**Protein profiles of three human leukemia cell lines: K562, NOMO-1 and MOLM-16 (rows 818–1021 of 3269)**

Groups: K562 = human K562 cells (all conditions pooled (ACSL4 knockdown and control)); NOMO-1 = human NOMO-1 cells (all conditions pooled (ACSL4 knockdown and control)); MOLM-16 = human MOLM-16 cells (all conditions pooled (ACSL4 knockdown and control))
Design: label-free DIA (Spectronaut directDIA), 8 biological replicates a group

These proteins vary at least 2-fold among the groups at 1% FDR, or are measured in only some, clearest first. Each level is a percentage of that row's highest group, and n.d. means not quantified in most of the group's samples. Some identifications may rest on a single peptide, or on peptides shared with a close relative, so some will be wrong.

| Symbol | Name | K562 | NOMO-1 | MOLM-16 |
| --- | --- | --- | --- | --- |
| STK38 | Serine/threonine-protein kinase 38 | 64 | 33 | 100 |
| OPA1 | Dynamin-like GTPase OPA1, mitochondrial | 39 | 100 | 64 |
| AVEN | Cell death regulator Aven | 35 | 14 | 100 |
| UNC45A | Protein unc-45 homolog A | 100 | 38 | 92 |
| MAP3K4 | Mitogen-activated protein kinase kinase kinase 4 | 100 | 35 | 42 |
| RAB11A | Ras-related protein Rab-11A | 47 | 31 | 100 |
| PSMB5 | Proteasome subunit beta type-5 | 100 | 35 | 72 |
| KIFAP3 | Kinesin-associated protein 3 | 100 | 22 | 61 |
| GLUL | Glutamine synthetase | 71 | 29 | 100 |
| SERPINF1 | Pigment epithelium-derived factor | 19 | 47 | 100 |
| MEST | Mesoderm-specific transcript homolog protein | 32 | 44 | 100 |
| TXLNA | Alpha-taxilin | 58 | 37 | 100 |
| ZNF430 | Zinc finger protein 430 | 27 | 25 | 100 |
| MAFG | Transcription factor MafG | 33 | 100 | 30 |
| WRNIP1 | ATPase WRNIP1 | 35 | 41 | 100 |
| STK26 | Serine/threonine-protein kinase 26 | 62 | 33 | 100 |
| TRAF5 | TNF receptor-associated factor 5 | 34 | 20 | 100 |
| AP1S2 | AP-1 complex subunit sigma-2 | 36 | 100 | 66 |
| ZNF385A | Zinc finger protein 385A | 84 | 34 | 100 |
| MGME1 | Mitochondrial genome maintenance exonuclease 1 | 100 | 60 | 34 |
| MDH2 | Malate dehydrogenase, mitochondrial | 51 | 100 | 32 |
| DNPH1 | 5-hydroxymethyl-dUMP N-hydrolase | 100 | 49 | 25 |
| HSPA14 | Heat shock 70 kDa protein 14 | 100 | 35 | 61 |
| ENSEMBL:ENSBTAP00000034412 | taurus) similar to C4b-binding protein alpha chain | 25 | 100 | 33 |
| TP53BP1 | TP53-binding protein 1 | 42 | 33 | 100 |
| PHKG2 | Phosphorylase b kinase gamma catalytic chain, liver/testis isoform | 34 | 46 | 100 |
| IDI1 | Isopentenyl-diphosphate Delta-isomerase 1 | 100 | 86 | 30 |
| SH3BGRL2 | SH3 domain-binding glutamic acid-rich-like protein 2 | 93 | 23 | 100 |
| ICAM4 | Intercellular adhesion molecule 4 | 11 | n.d. | 100 |
| MYO19 | Unconventional myosin-XIX | 100 | 28 | 34 |
| PRKCQ | Protein kinase C theta type | 95 | 13 | 100 |
| CRLF3 | Cytokine receptor-like factor 3 | 90 | 37 | 100 |
| LCP2 | Lymphocyte cytosolic protein 2 | 32 | 100 | 44 |
| PPAN | Suppressor of SWI4 1 homolog | 79 | 35 | 100 |
| ISCA1 | Iron-sulfur cluster assembly 1 homolog, mitochondrial | 54 | 22 | 100 |
| SLC25A42 | Mitochondrial coenzyme A transporter SLC25A42 | 100 | 23 | 99 |
| UBA1 | Ubiquitin-like modifier-activating enzyme 1 | 40 | 73 | 100 |
| MOB3B | MOB kinase activator 3B | 73 | 100 | 19 |
| PPP3CA | Protein phosphatase 3 catalytic subunit alpha | 34 | 100 | 49 |
| MICAL3 | [F-actin]-monooxygenase MICAL3 | 100 | 31 | 64 |
| CPEB4 | Cytoplasmic polyadenylation element-binding protein 4 | 100 | 13 | 14 |
| OSBPL1A | Oxysterol-binding protein-related protein 1 | 10 | 96 | 100 |
| TAP2 | Antigen peptide transporter 2 | 7 | 100 | 39 |
| MTG2 | Mitochondrial ribosome-associated GTPase 2 | 30 | 100 | 58 |
| METTL26 | Methyltransferase-like 26 | 31 | 100 | 22 |
| CYFIP1 | Cytoplasmic FMR1-interacting protein 1 | 64 | 40 | 100 |
| RPN1 | Dolichyl-diphosphooligosaccharide--protein glycosyltransferase subunit 1 | 35 | 100 | 55 |
| ALDH16A1 | Aldehyde dehydrogenase family 16 member A1 | 22 | 72 | 100 |
| PLBD2 | Putative phospholipase B-like 2 | 27 | 46 | 100 |
| STK39 | STE20/SPS1-related proline-alanine-rich protein kinase | 25 | 100 | 86 |
| AAMDC | Mth938 domain-containing protein | 49 | 17 | 100 |
| DPP9 | Dipeptidyl peptidase 9 | 43 | 37 | 100 |
| MTM1 | Myotubularin | 27 | 100 | 91 |
| FAF2 | FAS-associated factor 2 | 100 | 96 | 39 |
| NDRG3 | Protein NDRG3 | 100 | 27 | 69 |
| ERICH1 | Glutamate-rich protein 1 | 56 | 25 | 100 |
| GNL2 | Nucleolar GTP-binding protein 2 | 100 | 44 | 38 |
| PIK3CD | Phosphatidylinositol 4,5-bisphosphate 3-kinase catalytic subunit delta isoform | 29 | 100 | 58 |
| HLTF | Helicase-like transcription factor | 34 | 86 | 100 |
| USP48 | Ubiquitin carboxyl-terminal hydrolase 48 | 100 | 37 | 94 |
| DYM | Dymeclin | 53 | 100 | 29 |
| NHSL3 | NHS-like protein 3 | 100 | 8 | 38 |
| SPART | Spartin | 37 | 100 | 64 |
| DENND10 | DENN domain-containing protein 10 | 29 | 100 | 42 |
| RSF1 | Remodeling and spacing factor 1 | 85 | 39 | 100 |
| SPR | Sepiapterin reductase | 100 | 31 | 84 |
| DIPK2A | Divergent protein kinase domain 2A | 26 | 100 | 32 |
| SYTL1 | Synaptotagmin-like protein 1 | n.d. | 100 | 12 |
| NAGK | N-acetyl-D-glucosamine kinase | 38 | 39 | 100 |
| XPR1 | Solute carrier family 53 member 1 | 100 | 19 | 14 |
| CDC6 | Cell division control protein 6 homolog | 100 | 45 | 24 |
| SUMF1 | Formylglycine-generating enzyme | 30 | 84 | 100 |
| RAB7A | Ras-related protein Rab-7a | 33 | 100 | 52 |
| MRS2 | Magnesium transporter MRS2 homolog, mitochondrial | 100 | 26 | 24 |
| DFFB | DNA fragmentation factor subunit beta | 91 | 21 | 100 |
| NOL7 | U3 small nucleolar RNA-associated protein NOL7 | 100 | 59 | 32 |
| RNASET2 | Ribonuclease T2 | 28 | 100 | 74 |
| HECTD3 | E3 ubiquitin-protein ligase HECTD3 | 32 | 40 | 100 |
| LIN28B | Protein lin-28 homolog B | 100 | 17 | n.d. |
| ARPC2 | Actin-related protein 2/3 complex subunit 2 | 40 | 100 | 76 |
| GNB4 | Guanine nucleotide-binding protein subunit beta-4 | 16 | 93 | 100 |
| ABHD10 | Palmitoyl-protein thioesterase ABHD10, mitochondrial | 33 | 100 | 87 |
| GFM1 | Elongation factor G, mitochondrial | 35 | 100 | 50 |
| ACSS1 | Acetyl-coenzyme A synthetase 2-like, mitochondrial | 83 | 100 | 35 |
| AFG3L2 | Mitochondrial inner membrane m-AAA protease component AFG3L2 | 100 | 75 | 41 |
| CAPN7 | Calpain-7 | 73 | 36 | 100 |
| TBCEL | Tubulin-specific chaperone cofactor E-like protein | 24 | 21 | 100 |
| LBR | Delta(14)-sterol reductase LBR | 43 | 100 | 31 |
| DNAJA3 | DnaJ homolog subfamily A member 3, mitochondrial | 68 | 100 | 41 |
| TEC | Tyrosine-protein kinase Tec | 100 | 27 | 30 |
| ARRB1 | Beta-arrestin-1 | 68 | 38 | 100 |
| TNPO3 | Transportin-3 | 100 | 31 | 92 |
| SLC7A1 | High affinity cationic amino acid transporter 1 | 21 | 100 | 33 |
| GGPS1 | Geranylgeranyl pyrophosphate synthase | 100 | 25 | 60 |
| RAB8A | Ras-related protein Rab-8A | 30 | 48 | 100 |
| ULK3 | Serine/threonine-protein kinase ULK3 | 66 | 30 | 100 |
| SLC35F6 | Solute carrier family 35 member F6 | 100 | 25 | 36 |
| AHCYL1 | S-adenosylhomocysteine hydrolase-like protein 1 | 34 | 82 | 100 |
| NOP16 | Nucleolar protein 16 | 100 | 36 | 41 |
| AK2 | Adenylate kinase 2, mitochondrial | 43 | 100 | 25 |
| PARP14 | Protein mono-ADP-ribosyltransferase PARP14 | 34 | 90 | 100 |
| BMP2K | BMP-2-inducible protein kinase | 71 | 35 | 100 |
| EIF2AK4 | eIF-2-alpha kinase GCN2 | 42 | 29 | 100 |
| DLD | Dihydrolipoyl dehydrogenase, mitochondrial | 89 | 39 | 100 |
| FAM210B | Protein FAM210B, mitochondrial | 95 | 22 | 100 |
| MVD | Diphosphomevalonate decarboxylase | 100 | 63 | 30 |
| MTFP1 | Mitochondrial fission process protein 1 | 46 | 100 | 34 |
| SCP2 | Sterol carrier protein 2 | 35 | 100 | 87 |
| GATD3 | Glutamine amidotransferase-like class 1 domain-containing protein 3, mitochondrial | 34 | 65 | 100 |
| SEC14L1 | SEC14-like protein 1 | 31 | 100 | 33 |
| ZNF274 | Neurotrophin receptor-interacting factor homolog | 23 | 26 | 100 |
| GNB2 | Guanine nucleotide-binding protein G(I)/G(S)/G(T) subunit beta-2 | 29 | 100 | 58 |
| ECI2 | Enoyl-CoA delta isomerase 2 | 100 | 31 | 88 |
| ABCD1 | ATP-binding cassette sub-family D member 1 | 53 | 100 | 37 |
| KIF3B | Kinesin-like protein KIF3B | 100 | 19 | 68 |
| EEFSEC | Selenocysteine-specific elongation factor | 34 | 100 | 58 |
| IQGAP3 | Ras GTPase-activating-like protein IQGAP3 | 86 | 100 | 19 |
| DPP7 | Dipeptidyl peptidase 2 | 36 | 100 | 47 |
| CBL | E3 ubiquitin-protein ligase CBL | 53 | 100 | 17 |
| ZDHHC3 | Palmitoyltransferase ZDHHC3 | 32 | 100 | 19 |
| SYNJ2BP | Synaptojanin-2-binding protein | 28 | 20 | 100 |
| MOCS2 | Molybdopterin synthase catalytic subunit | 100 | 41 | 26 |
| MASTL | Serine/threonine-protein kinase greatwall | 100 | 27 | 53 |
| ST6GALNAC1 | Alpha-N-acetylgalactosaminide alpha-2,6-sialyltransferase 1 | 100 | n.d. | 15 |
| REXO2 | Oligoribonuclease, mitochondrial | 59 | 26 | 100 |
| GMIP | GEM-interacting protein | 36 | 100 | 79 |
| KYAT1 | Kynurenine--oxoglutarate transaminase 1 | 100 | 33 | 29 |
| HYAL3 | Hyaluronidase-3 | n.d. | 13 | 100 |
| MGAT2 | Alpha-1,6-mannosyl-glycoprotein 2-beta-N-acetylglucosaminyltransferase | 35 | 100 | 54 |
| F8A1 | 40-kDa huntingtin-associated protein | 23 | 100 | 60 |
| DUS3L | tRNA-dihydrouridine(47) synthase [NAD(P)(+)]-like | 34 | 47 | 100 |
| B4GALT1 | Beta-1,4-galactosyltransferase 1 | 27 | 100 | 31 |
| ORC2 | Origin recognition complex subunit 2 | 100 | 34 | 64 |
| CCDC9 | Coiled-coil domain-containing protein 9 | 99 | 35 | 100 |
| PTPRE | Receptor-type tyrosine-protein phosphatase epsilon | 9 | 100 | n.d. |
| DNAJC2 | DnaJ homolog subfamily C member 2 | 100 | 36 | 65 |
| SNX9 | Sorting nexin-9 | 100 | 31 | 64 |
| RACGAP1 | Rac GTPase-activating protein 1 | 100 | 37 | 66 |
| HOMER3 | Homer protein homolog 3 | 2 | 100 | 4 |
| ZMYM2 | Zinc finger MYM-type protein 2 | 35 | 100 | 82 |
| H2AC21 | Histone H2A type 2-B | 26 | 66 | 100 |
| RAP2A | Ras-related protein Rap-2a | 18 | 100 | 77 |
| RIOK3 | Serine/threonine-protein kinase RIO3 | 100 | 33 | 48 |
| PATZ1 | POZ-, AT hook-, and zinc finger-containing protein 1 | 19 | 65 | 100 |
| PCYT2 | Ethanolamine-phosphate cytidylyltransferase | 41 | 40 | 100 |
| PRKAR1B | cAMP-dependent protein kinase type I-beta regulatory subunit | 51 | 31 | 100 |
| FRRS1 | Ferric-chelate reductase 1 | 100 | 24 | 72 |
| ACADS | Short-chain specific acyl-CoA dehydrogenase, mitochondrial | 25 | 51 | 100 |
| MORC2 | ATPase MORC2 | 65 | 35 | 100 |
| CBFA2T3 | Protein CBFA2T3 | 60 | 2 | 100 |
| GNAS | Guanine nucleotide-binding protein G(s) subunit alpha isoforms XLas | 38 | 100 | 81 |
| TGOLN2 | Trans-Golgi network integral membrane protein 2 | 28 | 87 | 100 |
| KIN | DNA/RNA-binding protein KIN17 | 94 | 37 | 100 |
| GLMN | Glomulin | 44 | 34 | 100 |
| CDK6 | Cyclin-dependent kinase 6 | 41 | 100 | 99 |
| RCN1 | Reticulocalbin-1 | 27 | 100 | 72 |
| AFDN | Afadin | 100 | 40 | 60 |
| DCK | Deoxycytidine kinase | 34 | 100 | 53 |
| SLC30A1 | Proton-coupled zinc antiporter SLC30A1 | 63 | 100 | 32 |
| PARD6A | Partitioning defective 6 homolog alpha | 30 | 86 | 100 |
| PRDX1 | Peroxiredoxin-1 | 100 | 57 | 34 |
| PFKFB2 | 6-phosphofructo-2-kinase/fructose-2,6-bisphosphatase 2 | 100 | 21 | 53 |
| ITGAX | Integrin alpha-X | n.d. | 100 | 9 |
| PLXNA1 | Plexin-A1 | 98 | 100 | 25 |
| CAPN1 | Calpain-1 catalytic subunit | 44 | 37 | 100 |
| CLIC4 | Chloride intracellular channel protein 4 | 62 | 34 | 100 |
| USP20 | Ubiquitin carboxyl-terminal hydrolase 20 | 100 | 32 | 31 |
| FAM117B | Protein FAM117B | 39 | 31 | 100 |
| DDX11 | ATP-dependent DNA helicase DDX11 | 33 | 29 | 100 |
| CCDC124 | Coiled-coil domain-containing protein 124 | 50 | 32 | 100 |
| MICALL1 | MICAL-like protein 1 | 31 | 100 | 27 |
| NCF1 | Neutrophil cytosol factor 1 | 8 | 100 | 7 |
| CTTN | Src substrate cortactin | 100 | n.d. | 8 |
| TPRG1L | Tumor protein p63-regulated gene 1-like protein | 38 | 27 | 100 |
| HIRA | Protein HIRA | 100 | 32 | 32 |
| HAGH | Hydroxyacylglutathione hydrolase, mitochondrial | 79 | 100 | 32 |
| XPNPEP3 | Xaa-Pro aminopeptidase 3 | 50 | 100 | 35 |
| ENSEMBL:ENSBTAP00000018574 | taurus) 55 kDa protein | 21 | 100 | 25 |
| DPYSL2 | Dihydropyrimidinase-related protein 2 | 36 | 100 | 44 |
| ZNF10 | Zinc finger protein 10 | 100 | 30 | 34 |
| RFC1 | Replication factor C subunit 1 | 48 | 100 | 43 |
| C2CD2L | Phospholipid transfer protein C2CD2L | 100 | 46 | 30 |
| POLR1E | DNA-directed RNA polymerase I subunit RPA49 | 100 | 32 | 55 |
| AKR1A1 | Aldo-keto reductase family 1 member A1 | 45 | 39 | 100 |
| TRIM33 | E3 ubiquitin-protein ligase TRIM33 | 58 | 36 | 100 |
| INF2 | Inverted formin-2 | 31 | 71 | 100 |
| PPAT | Amidophosphoribosyltransferase | 100 | 36 | 58 |
| RSL1D1 | Ribosomal L1 domain-containing protein 1 | 100 | 45 | 37 |
| LGALS1 | Galectin-1 | 26 | 100 | 83 |
| DHCR7 | 7-dehydrocholesterol reductase | 80 | 100 | 32 |
| DHODH | Dihydroorotate dehydrogenase (quinone), mitochondrial | 56 | 100 | 39 |
| RAB31 | Ras-related protein Rab-31 | 19 | 100 | n.d. |
| MANF | Mesencephalic astrocyte-derived neurotrophic factor | 25 | 100 | 59 |
| SRFBP1 | Serum response factor-binding protein 1 | 100 | 59 | 31 |
| KIFC1 | Kinesin-like protein KIFC1 | 100 | 54 | 38 |
| DYRK1A | Dual specificity tyrosine-phosphorylation-regulated kinase 1A | 37 | 38 | 100 |
| DPH2 | 2-(3-amino-3-carboxypropyl)histidine synthase subunit 2 | 100 | 38 | 87 |
| SLC2A1 | Solute carrier family 2, facilitated glucose transporter member 1 | 100 | 33 | 42 |
| SMYD3 | Histone-lysine N-methyltransferase SMYD3 | 83 | 100 | 31 |
| SLC39A3 | Zinc transporter ZIP3 | 100 | 25 | 78 |
| ALG3 | Dol-P-Man:Man(5)GlcNAc(2)-PP-Dol alpha-1,3-mannosyltransferase | 22 | 100 | 31 |
| STK4 | Serine/threonine-protein kinase 4 | 29 | 100 | 60 |
| CYCS | Cytochrome c | 100 | 69 | 35 |
| SDHA | Succinate dehydrogenase [ubiquinone] flavoprotein subunit, mitochondrial | 40 | 100 | 62 |